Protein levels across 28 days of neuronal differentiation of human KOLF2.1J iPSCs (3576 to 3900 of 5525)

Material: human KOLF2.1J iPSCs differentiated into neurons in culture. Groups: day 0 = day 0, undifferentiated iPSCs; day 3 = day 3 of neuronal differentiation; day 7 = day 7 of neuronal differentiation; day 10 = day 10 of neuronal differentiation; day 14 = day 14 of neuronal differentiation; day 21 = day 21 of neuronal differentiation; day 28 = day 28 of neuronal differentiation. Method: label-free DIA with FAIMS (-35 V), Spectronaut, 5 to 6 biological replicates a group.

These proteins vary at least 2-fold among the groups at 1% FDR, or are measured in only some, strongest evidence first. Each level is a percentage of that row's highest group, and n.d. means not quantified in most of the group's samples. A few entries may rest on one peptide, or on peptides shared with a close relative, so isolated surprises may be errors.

gene	protein name	day 0	day 3	day 7	day 10	day 14	day 21	day 28
SHANK2	SH3 and multiple ankyrin repeat domains protein 2	79	25	39	30	48	75	100
EIF5B	Eukaryotic translation initiation factor 5B	85	100	67	56	45	42	58
CRTC1	CREB-regulated transcription coactivator 1	31	34	57	78	74	77	100
TMEM219	Insulin-like growth factor-binding protein 3 receptor	35	44	100	92	97	94	65
LPGAT1	Acyl-CoA:lysophosphatidylglycerol acyltransferase 1	40	83	100	51	70	79	72
ACADSB	Short/branched chain specific acyl-CoA dehydrogenase, mitochondrial	44	64	79	100	97	94	87
PGM2	Phosphopentomutase	100	90	63	74	65	50	39
TMEM120A	Transmembrane protein 120A	33	17	78	100	88	88	85
ASTE1	Single-strand DNA endonuclease ASTE1	100	79	35	30	33	48	n.d.
SNW1	SNW domain-containing protein 1	100	99	77	58	50	46	44
PSMG2	Proteasome assembly chaperone 2	88	100	40	35	44	41	34
ARMH3	Armadillo-like helical domain-containing protein 3	49	100	89	100	92	95	95
CTDSP2	Carboxy-terminal domain RNA polymerase II polypeptide A small phosphatase 2	100	82	40	24	n.d.	n.d.	n.d.
NUDC	Nuclear migration protein nudC	100	59	45	59	65	53	70
NTAN1	Protein N-terminal asparagine amidohydrolase	69	100	54	42	24	20	n.d.
RMND1	Required for meiotic nuclear division protein 1 homolog	38	56	100	79	91	89	97
CAPRIN1	Caprin-1	100	60	54	58	45	43	44
ADAM11	Disintegrin and metalloproteinase domain-containing protein 11	62	42	98	92	92	95	100
RPUSD2	Pseudouridylate synthase RPUSD2	100	42	18	27	25	18	n.d.
PDE5A	cGMP-specific 3',5'-cyclic phosphodiesterase	100	19	6	4	n.d.	n.d.	n.d.
SLC25A46	Mitochondrial outer membrane protein SLC25A46	23	35	100	50	53	94	94
HPS6	BLOC-2 complex member HPS6	96	100	54	47	40	40	45
REXO2	Oligoribonuclease, mitochondrial	100	51	33	36	40	40	50
DHX33	ATP-dependent RNA helicase DHX33	100	57	23	25	17	20	22
EIF1B	Eukaryotic translation initiation factor 1b	100	94	51	54	35	39	42
PSIP1	PC4 and SFRS1-interacting protein	100	71	63	50	47	45	51
MECR	Enoyl-[acyl-carrier-protein] reductase, mitochondrial	27	52	68	64	100	75	64
UBE3B	Ubiquitin-protein ligase E3B	n.d.	30	65	100	82	79	62
ZNRF1	E3 ubiquitin-protein ligase ZNRF1	99	39	42	60	93	99	100
SRRM2	Serine/arginine repetitive matrix protein 2	100	85	62	48	37	38	36
Mgu	Uroporphyrinogen-III synthase	28	51	35	68	100	100	82
RPS11	Small ribosomal subunit protein uS17	100	93	68	68	60	51	43
CELF3	CUGBP Elav-like family member 3	n.d.	36	98	94	100	71	57
SLC18B1	MFS-type transporter SLC18B1	100	47	38	27	46	55	43
SH3BGRL3	SH3 domain-binding glutamic acid-rich-like protein 3	23	100	84	89	83	59	50
STIM1	Stromal interaction molecule 1	26	26	66	34	100	84	90
KARS1	Lysine--tRNA ligase	100	67	40	42	48	49	59
HECTD1	E3 ubiquitin-protein ligase HECTD1	100	69	46	53	49	54	58
COQ8B	Atypical kinase COQ8B, mitochondrial	100	84	89	62	41	36	n.d.
ZNF660	Zinc finger protein 660	23	43	100	59	38	29	n.d.
GTF2H2/GTF2H2C	General transcription factor IIH subunit 2	100	33	15	24	30	25	n.d.
EXO1	Exonuclease 1	100	14	n.d.	n.d.	n.d.	n.d.	n.d.
LRRTM4	Leucine-rich repeat transmembrane neuronal protein 4	17	n.d.	88	78	86	100	87
MTARC1	Mitochondrial amidoxime-reducing component 1	100	55	72	49	49	51	45
GARS1	Glycine--tRNA ligase	47	47	82	93	100	71	76
SYNRG	Synergin gamma	37	41	44	84	100	93	73
ANP32A	Acidic leucine-rich nuclear phosphoprotein 32 family member A	79	100	60	53	45	39	33
C5orf24	UPF0461 protein C5orf24	23	57	75	49	65	50	100
SP4	Transcription factor Sp4	24	21	25	52	33	100	n.d.
SLC46A1	Proton-coupled folate transporter	100	18	42	40	n.d.	n.d.	n.d.
SETD3	Actin-histidine N-methyltransferase	100	76	57	69	59	50	48
MRRF	Ribosome-recycling factor, mitochondrial	100	51	40	46	40	37	49
COTL1	Coactosin-like protein	16	26	32	96	100	83	51
MYCBP	c-Myc-binding protein	89	100	52	54	27	19	n.d.
NIT1	Deaminated glutathione amidase	46	61	72	92	100	90	86
SARAF	Store-operated calcium entry-associated regulatory factor	34	21	77	94	77	75	100
GGH	Gamma-glutamyl hydrolase	47	77	68	92	93	98	100
MOB1B/MOB1A	MOB kinase activator 1B	74	100	42	36	28	34	45
ZBTB2	Zinc finger and BTB domain-containing protein 2	100	70	71	53	40	35	n.d.
ZCCHC17	Zinc finger CCHC domain-containing protein 17	43	35	54	95	100	88	68
ITCH	E3 ubiquitin-protein ligase Itchy homolog	78	100	42	30	35	33	21
NMD3	60S ribosomal export protein NMD3	100	70	52	48	39	46	49
FRA10AC1	Protein FRA10AC1	53	100	39	26	18	14	n.d.
RPL10A	Large ribosomal subunit protein uL1	100	55	57	44	29	35	19
C1QL1	C1q-related factor	n.d.	100	46	n.d.	n.d.	13	n.d.
NDUFV3	NADH dehydrogenase [ubiquinone] flavoprotein 3, mitochondrial	27	28	94	70	73	100	80
CKAP4	Cytoskeleton-associated protein 4	49	51	78	84	94	100	100
PRKCD	Protein kinase C delta type	63	60	57	49	68	96	100
USP11	Ubiquitin carboxyl-terminal hydrolase 11	74	100	60	61	50	48	49
WDTC1	WD and tetratricopeptide repeats protein 1	30	100	65	54	44	56	63
RTN4RL1	Reticulon-4 receptor-like 1	n.d.	37	84	87	100	95	81
HEATR5A	HEAT repeat-containing protein 5A	100	57	18	19	n.d.	24	n.d.
UPB1	Beta-ureidopropionase	n.d.	n.d.	37	33	51	100	87
CLIC1	Chloride intracellular channel protein 1	100	42	49	76	85	86	90
PARD6B	Partitioning defective 6 homolog beta	100	25	17	34	39	36	58
NSMCE3	Non-structural maintenance of chromosomes element 3 homolog	87	100	32	18	25	n.d.	n.d.
SRSF12	Serine/arginine-rich splicing factor 12	21	46	45	40	53	67	100
OARD1	ADP-ribose glycohydrolase OARD1	100	100	54	52	40	36	46
PTPDC1	Protein tyrosine phosphatase domain-containing protein 1	n.d.	31	59	86	100	79	80
NOM1	Nucleolar MIF4G domain-containing protein 1	100	51	44	34	28	39	43
PIP4K2A	Phosphatidylinositol 5-phosphate 4-kinase type-2 alpha	55	47	53	67	77	92	100
PTOV1	Prostate tumor-overexpressed gene 1 protein	100	82	46	42	46	47	54
RBM23	Probable RNA-binding protein 23	90	100	35	32	n.d.	n.d.	n.d.
PSPH	Phosphoserine phosphatase	76	44	69	100	98	53	51
RBM15B	Putative RNA-binding protein 15B	61	84	100	64	59	56	49
ANAPC4	Anaphase-promoting complex subunit 4	100	80	52	52	59	50	46
NRAS	GTPase NRas	30	46	79	77	100	90	90
GTF2H4	General transcription factor IIH subunit 4	100	95	54	46	41	40	43
MAGOH/MAGOHB	Protein mago nashi homolog	81	100	81	60	52	44	38
GADD45GIP1	Large ribosomal subunit protein mL64	100	75	66	58	50	45	44
RSRC2	Arginine/serine-rich coiled-coil protein 2	95	100	42	54	41	37	29
FRMD3	FERM domain-containing protein 3	n.d.	n.d.	45	69	81	100	80
SNX12	Sorting nexin-12	48	33	47	75	83	100	73
FAM8A1	Protein FAM8A1	42	59	100	82	89	95	84
LRRN1	Leucine-rich repeat neuronal protein 1	100	50	38	49	51	48	29
PJA1	E3 ubiquitin-protein ligase Praja-1	97	49	34	77	80	97	100
ZNFX1	NFX1-type zinc finger-containing protein 1	14	10	19	44	44	64	100
TPGS1	Tubulin polyglutamylase complex subunit 1	35	34	39	69	86	90	100
DEF8	Differentially expressed in FDCP 8 homolog	21	11	40	51	57	92	100
PTPRA	Receptor-type tyrosine-protein phosphatase alpha	50	85	90	77	85	99	100
TCERG1	Transcription elongation regulator 1	89	100	71	59	53	46	48
ALKBH3	Alpha-ketoglutarate-dependent dioxygenase alkB homolog 3	100	69	57	61	40	35	n.d.
CTPS1	CTP synthase 1	67	100	57	46	49	44	48
RPRD2	Regulation of nuclear pre-mRNA domain-containing protein 2	85	100	68	61	52	54	44
METTL14	N(6)-adenosine-methyltransferase non-catalytic subunit METTL14	75	100	43	33	32	26	25
SCAMP3	Secretory carrier-associated membrane protein 3	39	37	54	85	66	99	100
IPMK	Inositol polyphosphate multikinase	100	39	n.d.	51	39	31	n.d.
ZC3H7A	Zinc finger CCCH domain-containing protein 7A	100	93	51	51	45	40	39
FLRT2	Leucine-rich repeat transmembrane protein FLRT2	25	100	95	48	58	78	42
BDH2	Dehydrogenase/reductase SDR family member 6	100	100	73	73	45	44	49
SLC12A7	Solute carrier family 12 member 7	28	30	57	56	59	70	100
LTBP1	Latent-transforming growth factor beta-binding protein 1	100	58	37	n.d.	n.d.	11	n.d.
OSBP	Oxysterol-binding protein 1	70	49	68	98	97	97	100
SENP6	Sentrin-specific protease 6	100	92	56	43	31	32	33
INTS5	Integrator complex subunit 5	83	100	94	57	46	62	50
RNF123	E3 ubiquitin-protein ligase RNF123	33	42	48	54	61	68	100
MGST2	Microsomal glutathione S-transferase 2	65	87	100	51	58	50	46
CTNNBL1	Beta-catenin-like protein 1	94	100	80	69	61	52	40
ARHGAP12	Rho GTPase-activating protein 12	100	46	52	59	64	80	87
QPCTL	Glutaminyl-peptide cyclotransferase-like protein	100	62	54	37	43	46	56
AMOTL2	Angiomotin-like protein 2	41	30	59	100	90	86	64
NBEAL2	Neurobeachin-like protein 2	100	35	8	n.d.	n.d.	n.d.	n.d.
POFUT2	GDP-fucose protein O-fucosyltransferase 2	100	81	57	42	37	42	34
SEH1L	Nucleoporin SEH1	86	100	58	43	45	45	37
HEPH	Hephaestin	100	24	n.d.	n.d.	15	n.d.	n.d.
LDB1	LIM domain-binding protein 1	52	100	44	35	30	37	37
RPL31	Large ribosomal subunit protein eL31	100	65	34	28	30	31	27
USP47	Ubiquitin carboxyl-terminal hydrolase 47	46	97	83	88	83	100	94
CBFA2T3	Protein CBFA2T3	n.d.	18	100	18	7	19	26
PRDM10	PR domain zinc finger protein 10	98	97	100	68	62	59	34
GLRX3	Glutaredoxin-3	100	66	46	62	69	67	72
MEAF6	Chromatin modification-related protein MEAF6	87	100	93	63	54	40	50
KANSL1	KAT8 regulatory NSL complex subunit 1	95	100	64	49	37	32	34
KIAA1958	Uncharacterized protein KIAA1958	84	100	91	71	54	29	n.d.
TACC3	Transforming acidic coiled-coil-containing protein 3	100	18	n.d.	n.d.	n.d.	n.d.	n.d.
RPLP2	Large ribosomal subunit protein P2	100	60	31	32	27	28	20
MMACHC	Cyanocobalamin reductase / alkylcobalamin dealkylase	100	15	n.d.	n.d.	n.d.	n.d.	n.d.
GCLC	Glutamate--cysteine ligase catalytic subunit	100	45	35	75	95	81	72
OSBPL7	Oxysterol-binding protein-related protein 7	33	55	63	68	66	72	100
UBAP2L	Ubiquitin associated protein 2 like	100	53	50	57	53	50	46
GSTCD	Glutathione S-transferase C-terminal domain-containing protein	100	72	30	26	23	23	44
TAF9	Transcription initiation factor TFIID subunit 9	100	95	51	70	71	49	33
B3GLCT	Beta-1,3-glucosyltransferase	44	100	53	33	21	n.d.	n.d.
ABCD1	ATP-binding cassette sub-family D member 1	54	40	97	100	94	94	97
HMBOX1	Homeobox-containing protein 1	48	84	100	63	51	57	60
RPL39/RPL39P5	Large ribosomal subunit protein eL39	100	64	47	37	31	26	52
MYO5C	Unconventional myosin-Vc	7	39	100	45	77	66	60
NUP88	Nuclear pore complex protein Nup88	94	100	68	42	37	44	42
UNC93B1	Protein unc-93 homolog B1	100	6	n.d.	n.d.	n.d.	n.d.	n.d.
SH3BGRL2	SH3 domain-binding glutamic acid-rich-like protein 2	19	27	29	43	47	71	100
TUBA4A	Tubulin alpha-4A chain	25	32	41	77	84	100	94
THAP9	DNA transposase THAP9	89	100	39	19	n.d.	n.d.	n.d.
WDR70	WD repeat-containing protein 70	75	100	46	47	55	42	38
INPP5A	Inositol polyphosphate-5-phosphatase A	35	91	85	59	86	88	100
ATG2A	Autophagy-related protein 2 homolog A	100	66	30	30	29	26	n.d.
DPP8	Dipeptidyl peptidase 8	28	42	84	100	83	92	n.d.
SMYD2	N-lysine methyltransferase SMYD2	33	83	83	78	99	100	99
NMT2	Glycylpeptide N-tetradecanoyltransferase 2	34	95	100	83	82	81	64
ELOVL5	Very long chain fatty acid elongase 5	100	55	53	37	34	43	56
NACA	Nascent polypeptide-associated complex subunit alpha, muscle-specific form	100	62	35	49	44	39	39
IFIT5	Interferon-induced protein with tetratricopeptide repeats 5	44	27	44	81	100	87	83
SNF8	Vacuolar-sorting protein SNF8	40	63	62	100	97	89	78
INO80C	INO80 complex subunit C	100	77	63	40	36	38	50
TMEM43	Transmembrane protein 43	30	52	100	71	74	62	57
ENC1	Ectoderm-neural cortex protein 1	31	100	89	56	36	34	60
DENND1A	DENN domain-containing protein 1A	77	39	45	53	69	85	100
BRPF3	Bromodomain and PHD finger-containing protein 3	20	19	8	25	81	100	76
PDSS2	All trans-polyprenyl-diphosphate synthase PDSS2	100	55	26	n.d.	20	11	n.d.
EXOC3	Exocyst complex component 3	45	47	48	80	98	100	99
LYPLA2	Acyl-protein thioesterase 2	22	19	41	74	59	89	100
CYB5B	Cytochrome b5 type B	40	56	90	84	95	100	95
PRPS2	Ribose-phosphate pyrophosphokinase 2	61	37	12	9	8	7	100
PABPC1L2A	Polyadenylate-binding protein 1-like 2	100	53	30	34	37	35	26
CSPG4	Chondroitin sulfate proteoglycan 4	45	100	n.d.	n.d.	n.d.	n.d.	n.d.
KBTBD2	Kelch repeat and BTB domain-containing protein 2	43	69	77	78	93	100	93
MYORG	Myogenesis-regulating glycosidase	67	13	n.d.	n.d.	100	30	94
VTA1	Vacuolar protein sorting-associated protein VTA1 homolog	55	44	35	48	56	62	100
FUT4	Alpha-(1,3)-fucosyltransferase 4	27	64	100	60	46	35	n.d.
CPNE1	Copine-1	42	62	79	100	97	91	88
FASTKD1	FAST kinase domain-containing protein 1, mitochondrial	100	96	61	52	57	49	32
AKAP8L	A-kinase anchor protein 8-like	79	100	95	73	66	50	49
CTSL	Procathepsin L	100	40	36	49	44	49	50
LONRF2	LON peptidase N-terminal domain and RING finger protein 2	n.d.	n.d.	n.d.	31	61	58	100
ZMYM3	Zinc finger MYM-type protein 3	100	68	61	52	45	47	42
ZNHIT2	Zinc finger HIT domain-containing protein 2	100	51	27	35	34	36	34
HHIP	Hedgehog-interacting protein	25	15	84	55	87	85	100
RBM25	RNA-binding protein 25	100	76	63	58	54	49	35
ITGA5	Integrin alpha-5	100	62	43	27	n.d.	n.d.	n.d.
ZNF292	Zinc finger protein 292	48	88	100	71	66	72	41
SRP54	Signal recognition particle subunit SRP54	100	98	50	52	49	40	42
KIAA0930	Uncharacterized protein KIAA0930	30	46	54	84	92	100	83
GALC	Galactocerebrosidase	30	63	57	60	58	100	88
IKBKB	Inhibitor of nuclear factor kappa-B kinase subunit beta	88	100	60	48	49	47	41
MARCKSL1	MARCKS-related protein	23	30	36	44	64	85	100
SYNE1	Nesprin-1	91	25	8	92	30	8	100
ARAP3	Arf-GAP with Rho-GAP domain, ANK repeat and PH domain-containing protein 3	100	16	31	51	59	38	39
DNAJC19	Mitochondrial import inner membrane translocase subunit TIM14	66	46	94	87	95	100	95
MRM3	rRNA methyltransferase 3, mitochondrial	100	68	73	58	52	47	45
PPP1R13B	Apoptosis-stimulating of p53 protein 1	n.d.	n.d.	n.d.	18	38	53	100
ATXN2	Ataxin-2	100	48	47	76	76	78	79
RPL3	Large ribosomal subunit protein uL3	100	79	62	51	46	46	40
FAM76A	Protein FAM76A	100	79	47	42	38	26	n.d.
RSPRY1	RING finger and SPRY domain-containing protein 1	42	64	100	89	96	97	95
STEEP1	STING ER exit protein	100	83	24	n.d.	n.d.	n.d.	n.d.
AKR1C3	Aldo-keto reductase family 1 member C3	100	18	n.d.	n.d.	n.d.	n.d.	n.d.
PLBD2	Putative phospholipase B-like 2	42	91	83	100	87	77	67
SPTY2D1	Protein SPT2 homolog	100	76	26	n.d.	n.d.	n.d.	n.d.
MORC2	ATPase MORC2	82	91	83	100	89	69	50
FBXL15	F-box/LRR-repeat protein 15	36	39	41	74	97	97	100
PPP1R8	Nuclear inhibitor of protein phosphatase 1	71	100	66	78	69	51	45
BCL9L	B-cell CLL/lymphoma 9-like protein	100	74	26	18	n.d.	n.d.	n.d.
TTC28	Tetratricopeptide repeat protein 28	21	48	65	93	99	100	97
SESN3	Sestrin-3	27	100	18	28	47	n.d.	n.d.
TBC1D16	TBC1 domain family member 16	31	100	56	43	44	37	n.d.
RNF168	E3 ubiquitin-protein ligase RNF168	86	100	21	n.d.	n.d.	n.d.	n.d.
MED27	Mediator of RNA polymerase II transcription subunit 27	90	100	52	54	44	27	27
FAM117A	Protein FAM117A	96	100	17	n.d.	n.d.	n.d.	n.d.
DDX23	Probable ATP-dependent RNA helicase DDX23	93	100	53	56	53	41	45
PHF20L1	PHD finger protein 20-like protein 1	35	89	100	83	64	50	52
RPL26/RPL26L1	Large ribosomal subunit protein uL24	100	71	63	50	45	46	47
TMEM9	Proton-transporting V-type ATPase complex assembly regulator TMEM9	65	22	27	47	71	97	100
GCC2	GRIP and coiled-coil domain-containing protein 2	100	38	24	37	20	45	n.d.
SRBD1	S1 RNA-binding domain-containing protein 1	100	88	81	63	52	35	50
LIPT2	Octanoyl-[acyl-carrier-protein]:protein N-octanoyltransferase LIPT2, mitochondrial	30	50	67	64	96	100	90
NHEJ1	Non-homologous end-joining factor 1	42	48	52	100	84	57	48
EPHA2	Ephrin type-A receptor 2	100	37	19	n.d.	n.d.	34	31
POR	NADPH--cytochrome P450 reductase	67	47	100	88	82	80	75
UBAP1	Ubiquitin-associated protein 1	100	48	29	44	45	47	35
CTDNEP1	CTD nuclear envelope phosphatase 1	37	67	100	76	92	71	64
MRI1	Methylthioribose-1-phosphate isomerase	100	54	40	52	39	38	28
CLGN	Calmegin	18	65	100	71	58	51	58
RPP30	Ribonuclease P protein subunit p30	100	97	87	79	73	57	45
FZD7	Frizzled-7	100	n.d.	n.d.	9	36	15	n.d.
DCAF16	DDB1- and CUL4-associated factor 16	64	100	28	n.d.	n.d.	n.d.	n.d.
AKR1B1	Aldo-keto reductase family 1 member B1	30	79	72	73	67	88	100
RTKN	Rhotekin	100	44	32	29	22	18	12
RAB39B	Ras-related protein Rab-39B	27	23	62	26	38	53	100
SCAPER	S phase cyclin A-associated protein in the endoplasmic reticulum	32	40	71	86	88	100	65
ZNF587B	Zinc finger protein 587B	100	36	n.d.	n.d.	n.d.	n.d.	n.d.
NUP107	Nuclear pore complex protein Nup107	86	100	42	24	26	24	18
ARHGAP10	Rho GTPase-activating protein 10	25	96	100	55	39	n.d.	n.d.
TRIM4	E3 ubiquitin-protein ligase TRIM4	89	100	72	58	54	49	45
KDM4C	Lysine-specific demethylase 4C	22	36	47	55	85	100	70
ZNF362	Zinc finger protein 362	41	100	77	50	47	48	42
CHMP2B	Charged multivesicular body protein 2b	100	32	n.d.	n.d.	n.d.	n.d.	n.d.
SWAP70	Switch-associated protein 70	100	50	21	39	33	31	n.d.
PGM1	Phosphoglucomutase-1	49	100	59	62	61	63	74
POFUT1	GDP-fucose protein O-fucosyltransferase 1	73	100	61	46	45	43	44
RTL9	Retrotransposon Gag-like protein 9	39	40	65	74	88	94	100
P3H4	Endoplasmic reticulum protein SC65	100	69	12	n.d.	n.d.	n.d.	n.d.
XRCC4	DNA repair protein XRCC4	100	91	57	56	62	49	29
GOLM1	Golgi membrane protein 1	100	30	28	38	40	49	37
RAB5A	Ras-related protein Rab-5A	50	43	64	77	85	88	100
NCKAP5L	Nck-associated protein 5-like	50	44	39	94	100	84	70
RPS5	Small ribosomal subunit protein uS7	100	67	46	40	39	40	35
ITGAV	Integrin alpha-V	100	76	44	37	16	24	36
MPDU1	Mannose-P-dolichol utilization defect 1 protein	33	45	100	99	97	92	86
TUBGCP2	Gamma-tubulin complex component 2	91	100	75	76	62	53	46
WDR45	WD repeat domain phosphoinositide-interacting protein 4	35	37	65	67	86	78	100
ZNF8	Zinc finger protein 8	69	100	88	60	43	48	35
ZNF507	Zinc finger protein 507	100	81	39	31	27	n.d.	n.d.
SLAIN1	SLAIN motif-containing protein 1	59	96	58	94	100	67	40
SRF	Serum response factor	100	62	23	n.d.	n.d.	n.d.	n.d.
BOD1L1	Biorientation of chromosomes in cell division protein 1-like 1	100	92	65	58	48	43	41
TECPR2	Tectonin beta-propeller repeat-containing protein 2	38	54	49	81	99	100	92
PKD2	Polycystin-2	100	77	35	30	n.d.	n.d.	n.d.
SEC23IP	SEC23-interacting protein	100	84	68	65	60	56	38
LRRC41	Leucine-rich repeat-containing protein 41	90	100	56	51	45	50	56
CD2AP	CD2-associated protein	100	58	31	42	35	18	15
FABP3	Fatty acid-binding protein, heart	48	26	40	86	74	100	81
RAPGEF5	Rap guanine nucleotide exchange factor 5	n.d.	100	29	19	15	15	n.d.
H1-1	Histone H1.1	100	23	13	n.d.	n.d.	n.d.	n.d.
PINX1	PIN2/TERF1-interacting telomerase inhibitor 1	100	50	36	12	67	62	44
RNF4	E3 ubiquitin-protein ligase RNF4	100	50	n.d.	21	n.d.	n.d.	n.d.
RNASEL	2-5A-dependent ribonuclease	23	44	62	65	65	77	100
TBC1D23	TBC1 domain family member 23	100	92	70	62	48	44	45
DENND10P1/DENND10	Putative DENN domain-containing protein 10 B	100	58	37	74	75	81	63
AMOT	Angiomotin	8	31	34	22	55	71	100
ANK1	Ankyrin-1	38	50	53	56	60	76	100
STX18	Syntaxin-18	100	72	36	20	n.d.	n.d.	n.d.
SPDL1	Protein Spindly	100	47	19	16	n.d.	n.d.	n.d.
HYPK	Huntingtin-interacting protein K	100	46	n.d.	10	11	n.d.	n.d.
SRGAP2	SLIT-ROBO Rho GTPase-activating protein 2	49	79	38	48	60	87	100
TMX2	Thioredoxin-related transmembrane protein 2	100	93	56	45	46	43	42
HNRNPUL2	Heterogeneous nuclear ribonucleoprotein U-like protein 2	41	91	98	81	83	85	100
GLRA2	Glycine receptor subunit alpha-2	n.d.	n.d.	n.d.	n.d.	32	49	100
EEA1	Early endosome antigen 1	46	68	63	98	99	94	100
HOMEZ	Homeobox and leucine zipper protein Homez	25	80	100	63	71	61	22
TAMALIN	Protein TAMALIN	n.d.	100	n.d.	16	n.d.	n.d.	n.d.
LDLR	Low-density lipoprotein receptor	65	49	100	80	77	72	63
RPL15	Large ribosomal subunit protein eL15	86	100	32	25	23	29	39
LRRC20	Leucine-rich repeat-containing protein 20	39	33	27	81	93	100	82
LSM11	U7 snRNA-associated Sm-like protein LSm11	34	n.d.	n.d.	34	44	70	100
ARHGAP28	Rho GTPase-activating protein 28	23	100	43	44	27	31	25
NPEPL1	Probable aminopeptidase NPEPL1	85	30	24	40	57	51	100
PARVB	Beta-parvin	100	16	n.d.	n.d.	48	64	74
BEND5	BEN domain-containing protein 5	24	100	62	83	82	76	84
FBLN1	Fibulin-1	100	53	31	37	21	24	n.d.
PRR12	Proline-rich protein 12	100	74	68	53	43	39	35
SENP3	Sentrin-specific protease 3	100	94	94	65	60	52	46
KMT2A	Lysine methyltransferase 2A	56	44	61	86	90	92	100
MROH1	Maestro heat-like repeat-containing protein family member 1	100	87	62	44	31	35	41
CDCA7	Cell division cycle-associated protein 7	100	19	n.d.	n.d.	n.d.	n.d.	n.d.
H1-5	Histone H1.5	44	81	100	71	62	49	42
FAM217B	Protein FAM217B	100	6	55	32	19	27	28
TRPT1	tRNA 2'-phosphotransferase 1	100	92	60	52	41	50	37
RIPK2	Receptor-interacting serine/threonine-protein kinase 2	100	21	n.d.	16	n.d.	n.d.	n.d.
LRP1B	Low-density lipoprotein receptor-related protein 1B	44	35	100	35	32	33	34
EIF5	Eukaryotic translation initiation factor 5	100	71	45	44	43	48	60
PATL1	Protein PAT1 homolog 1	100	71	39	52	55	46	38
SMPD1	Sphingomyelin phosphodiesterase	n.d.	60	91	100	91	77	43
AIMP1	Aminoacyl tRNA synthase complex-interacting multifunctional protein 1	100	78	55	46	50	64	84
MAK16	Protein MAK16 homolog	100	92	77	45	48	43	44
MAPK9	Mitogen-activated protein kinase 9	100	70	29	59	72	84	37
RNF7	RING-box protein 2	49	58	67	85	92	91	100
METAP1	Methionine aminopeptidase 1	100	60	37	57	75	71	62
DACH2	Dachshund homolog 2	n.d.	n.d.	36	37	100	100	93
SNTB1	Beta-1-syntrophin	8	13	30	51	50	56	100
KLHL7	Kelch-like protein 7	100	41	41	38	34	40	35
KLHDC8B	Kelch domain-containing protein 8B	9	51	66	34	100	52	55
ZBTB3	Zinc finger and BTB domain-containing protein 3	100	35	n.d.	19	28	18	n.d.
SBK1	Serine/threonine-protein kinase SBK1	42	42	83	100	100	93	89
MED23	Mediator of RNA polymerase II transcription subunit 23	53	100	59	34	38	27	27
LDHB	L-lactate dehydrogenase B chain	50	40	29	36	80	93	100
GUCY1B1	Guanylate cyclase soluble subunit beta-1	19	36	36	48	69	88	100